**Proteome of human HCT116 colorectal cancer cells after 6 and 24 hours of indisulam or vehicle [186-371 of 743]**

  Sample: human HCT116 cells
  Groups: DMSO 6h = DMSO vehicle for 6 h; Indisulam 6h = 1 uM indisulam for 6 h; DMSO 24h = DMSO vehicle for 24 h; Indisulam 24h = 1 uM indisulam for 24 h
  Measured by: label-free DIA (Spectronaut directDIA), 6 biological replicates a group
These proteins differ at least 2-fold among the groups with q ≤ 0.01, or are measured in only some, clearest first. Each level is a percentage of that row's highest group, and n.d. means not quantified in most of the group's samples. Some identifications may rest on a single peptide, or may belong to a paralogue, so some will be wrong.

| gene | DMSO 6h | Indisulam 6h | DMSO 24h | Indisulam 24h |
| --- | --- | --- | --- | --- |
| TRAF7 | 100 | 51 | 46 | 23 |
| GPC1 | 100 | 92 | 28 | 31 |
| HIF1AN | 100 | 91 | 99 | 38 |
| UGGT2 | 100 | 84 | 62 | 34 |
| FAM171A2/FAM171A1 | 100 | 65 | 32 | 21 |
| ZC3H13 | 41 | 57 | 64 | 100 |
| NAF1 | 100 | 87 | 36 | 39 |
| RNF149 | 100 | 43 | 37 | 24 |
| HMGN5 | 39 | 84 | 82 | 100 |
| TRAPPC1 | 100 | 89 | 62 | 29 |
| MARCKSL1 | 42 | 62 | 67 | 100 |
| TMC4 | 100 | 78 | 40 | 27 |
| KLF16 | 100 | 88 | 50 | 48 |
| FAIM | 100 | 87 | 42 | 45 |
| NAGLU | 100 | 52 | 46 | 14 |
| TMEM223 | 100 | 68 | 65 | 29 |
| ZC3H7A | 81 | 68 | 100 | 32 |
| EIF1AD | 100 | 76 | 70 | 48 |
| SLC66A2 | 12 | 27 | 79 | 100 |
| VAPA | 48 | 64 | 70 | 100 |
| LPCAT3 | 100 | 77 | 74 | 40 |
| PPP2R5A | 100 | 68 | 54 | 22 |
| RBBP8 | 59 | 61 | 27 | 100 |
| ESRRA | 100 | 45 | 41 | 21 |
| ITFG1 | 100 | 68 | 44 | 25 |
| MAF1 | 100 | 90 | 43 | 18 |
| ZCCHC4 | 72 | 62 | 100 | 16 |
| SLC39A14 | 48 | 45 | 100 | 84 |
| TOMM5 | 41 | 68 | 80 | 100 |
| GRHL2 | 33 | 45 | 72 | 100 |
| DNAJC15 | 87 | 100 | 29 | 23 |
| ZFP36L2 | 100 | 93 | 27 | 31 |
| ARAP1 | 100 | 80 | 75 | 34 |
| AP2S1 | 100 | 67 | 55 | 45 |
| DHX35 | 100 | 47 | 53 | 17 |
| ATP5IF1 | 100 | 76 | 80 | 14 |
| ZBTB8OS | 100 | 78 | 82 | 42 |
| LMAN2L | 100 | 74 | 78 | 46 |
| CBX4 | 42 | 51 | 88 | 100 |
| DESI1 | 100 | 82 | 100 | 46 |
| BRD4 | 46 | 62 | 63 | 100 |
| RECQL5 | 100 | 71 | 89 | 39 |
| TRAPPC2L | 100 | 94 | 48 | 45 |
| TOR1AIP2 | 41 | 69 | 58 | 100 |
| GTF2H3 | 100 | 61 | 74 | 28 |
| NUCKS1 | 32 | 67 | 83 | 100 |
| KIRREL1 | 9 | 71 | 69 | 100 |
| SUMO2 | 34 | 59 | 62 | 100 |
| TTL | 100 | 59 | 44 | 20 |
| RBM25 | 44 | 64 | 65 | 100 |
| SCAI | 22 | 72 | 54 | 100 |
| GTPBP6 | 35 | 71 | 58 | 100 |
| FRYL | 100 | 85 | 99 | 47 |
| COL6A1 | 100 | 75 | 46 | 37 |
| SETX | 100 | 93 | 69 | 35 |
| GMNN | 98 | 100 | 23 | 54 |
| CHCHD2 | 100 | 86 | 51 | 37 |
| RPS6KA5 | 68 | 61 | 100 | 39 |
| FDX1 | 42 | 71 | 63 | 100 |
| POLR3G | 100 | 69 | 48 | 39 |
| MAGED1 | 60 | 100 | 25 | 38 |
| POLE4 | 100 | 73 | 64 | 42 |
| ALDH3B2 | 36 | 57 | 56 | 100 |
| UBE2A | 100 | 66 | 44 | 34 |
| MAP1LC3B2/MAP1LC3B | 45 | 51 | 100 | 52 |
| HMGN1 | 45 | 66 | 78 | 100 |
| BBLN | 100 | 99 | 40 | 49 |
| GTF2H4 | 100 | 52 | 60 | 35 |
| NUP58 | 100 | 75 | 85 | 50 |
| FIBP | 100 | 61 | 48 | 26 |
| STK38 | 100 | 58 | 41 | 23 |
| EDEM3 | 100 | 66 | 56 | 44 |
| FKBP2 | 34 | 57 | 61 | 100 |
| BRAF | 33 | 57 | 60 | 100 |
| YTHDC1 | 46 | 60 | 71 | 100 |
| B3GNT2 | 100 | 61 | 46 | 12 |
| FANCD2 | 100 | 90 | 92 | 49 |
| SASS6 | 100 | 76 | 45 | 29 |
| ZNFX1 | 100 | 80 | 53 | 33 |
| CKAP2 | 43 | 41 | 49 | 100 |
| KCTD5 | 100 | 96 | 40 | 63 |
| MRPS12 | 100 | 70 | 51 | 33 |
| ZNF568 | 34 | 61 | 63 | 100 |
| ACBD6 | 100 | 96 | 56 | 44 |
| SLC39A7 | 7 | 40 | 61 | 100 |
| EIF4B | 40 | 64 | 67 | 100 |
| SHOC2 | 100 | 74 | 100 | 42 |
| HOXB7 | 60 | 100 | 14 | 22 |
| CWC22 | 47 | 67 | 69 | 100 |
| HUS1 | 100 | 72 | 43 | 14 |
| MYC | 73 | 100 | 26 | 27 |
| DSC2 | 34 | 60 | 69 | 100 |
| ATP13A3 | 83 | 100 | 59 | 25 |
| GABARAPL2 | 100 | 77 | 35 | 51 |
| SDC4 | 100 | 99 | 62 | 26 |
| CUEDC1 | 88 | 100 | 80 | 33 |
| PDE6D | 100 | 69 | 71 | 42 |
| HLTF | 94 | 94 | 100 | 49 |
| CHURC1 | 100 | 53 | 33 | 27 |
| DNAAF2 | 100 | 100 | 42 | 36 |
| SCAND1 | 20 | 90 | 38 | 100 |
| TPRKB | 100 | 69 | 38 | 25 |
| EPS8L1 | 100 | 96 | 85 | 33 |
| AEBP2 | 100 | 65 | 27 | 18 |
| RC3H2 | 100 | 75 | 54 | 37 |
| CLPTM1L | 100 | 76 | 46 | 39 |
| TMEM263 | 98 | 100 | 44 | 26 |
| DCAF15 | 100 | 69 | 28 | 21 |
| LTBR | 85 | 100 | 38 | 88 |
| COX7B | 100 | 84 | 50 | 26 |
| TLE5 | 91 | 100 | 54 | 28 |
| HDAC6 | 100 | 75 | 72 | 45 |
| DPH3 | 100 | 72 | 77 | 39 |
| NECAP1 | 100 | 70 | 68 | 45 |
| EYA3 | 13 | 49 | 41 | 100 |
| POP4 | 100 | 66 | 54 | 35 |
| PCBP3 | 100 | 64 | 42 | 45 |
| CDC6 | 100 | 73 | 17 | 46 |
| TEX30 | 100 | 70 | 73 | 32 |
| ARRDC1 | 96 | 100 | 51 | 28 |
| RIPOR1 | 100 | 63 | 46 | 23 |
| ZC3HC1 | 49 | 64 | 74 | 100 |
| RDH10 | 100 | 56 | 30 | 20 |
| NACA | 100 | 65 | 48 | 47 |
| SERPINE2 | 100 | 81 | 73 | 43 |
| GABARAPL1 | 30 | 50 | 100 | 89 |
| HAUS8 | 100 | 69 | 77 | 48 |
| SKA1 | 100 | 70 | 79 | 45 |
| KLHL9/KLHL13 | 100 | 77 | 27 | 36 |
| MAD2L2 | 100 | 57 | 54 | 36 |
| SLC25A32 | 100 | 76 | 68 | 26 |
| ZNF639 | 22 | 99 | 52 | 100 |
| PPP1R35 | 100 | 54 | 62 | 19 |
| BCL2L2 | 100 | 69 | 41 | 35 |
| SAR1B | 43 | 80 | 74 | 100 |
| MEA1 | 100 | 91 | 46 | 37 |
| PUS3 | 41 | 58 | 55 | 100 |
| LRP8 | 100 | 70 | 32 | 46 |
| PMM1 | 100 | 60 | 89 | 30 |
| RAD23A | 33 | 69 | 77 | 100 |
| ACTMAP | 35 | 59 | 45 | 100 |
| OBI1 | 72 | 100 | 35 | 46 |
| SINHCAF | 100 | 84 | 25 | 46 |
| SLC39A6 | 16 | 47 | 47 | 100 |
| CHKA | 95 | 100 | 34 | 51 |
| GTF2E2 | 44 | 79 | 75 | 100 |
| SZRD1 | 100 | 50 | 29 | 49 |
| PRC1 | 72 | 88 | 47 | 100 |
| LYRM4 | 100 | 67 | 63 | 34 |
| POLB | 100 | 89 | 100 | 50 |
| LAMB3 | 85 | 100 | 57 | 42 |
| DUSP4 | 100 | 96 | 37 | 55 |
| TCF7L2 | 34 | 56 | 54 | 100 |
| CNNM4 | 37 | 58 | 64 | 100 |
| PLEK2 | 100 | 85 | 67 | 44 |
| GPR107 | 100 | 55 | 44 | 25 |
| TRADD | 100 | 91 | 88 | 45 |
| PAIP2 | 100 | 67 | 33 | 41 |
| CEBPB | 53 | 41 | 100 | 100 |
| ANAPC2 | 100 | 86 | 72 | 47 |
| ARID1A | 45 | 67 | 69 | 100 |
| GTF2E1 | 41 | 64 | 66 | 100 |
| RLF | 41 | 78 | 89 | 100 |
| DLG3 | 100 | 70 | 54 | 43 |
| HNRNPAB | 100 | 72 | 57 | 43 |
| ZNHIT3 | 83 | 100 | 43 | 64 |
| VPS39 | 100 | 63 | 64 | 21 |
| CLOCK | 32 | 76 | 64 | 100 |
| SH3BP4 | 100 | 90 | 44 | 48 |
| UBE2B | 100 | 74 | 34 | 34 |
| DNAJC30 | 42 | 66 | 62 | 100 |
| EZH2 | 98 | 81 | 100 | 47 |
| GATAD2B | 49 | 71 | 83 | 100 |
| SIGIRR | 100 | 86 | 95 | 38 |
| SLC35F2 | 100 | 66 | 93 | 26 |
| GPAM | 57 | 100 | 20 | 49 |
| ING3 | 35 | 77 | 59 | 100 |
| C1orf198 | 100 | 93 | 31 | 48 |
| MYL9 | 100 | 78 | 51 | 47 |
| UNC119 | 100 | 79 | 76 | 42 |
| CCNDBP1 | 37 | 100 | 26 | 19 |
| PACC1 | 100 | 71 | 42 | 18 |
| EAF1 | 100 | 51 | 44 | 34 |
| SKIC2 | 100 | 46 | 37 | 29 |
| DERL1 | 97 | 100 | 56 | 25 |
| CHCHD4 | 36 | 76 | 72 | 100 |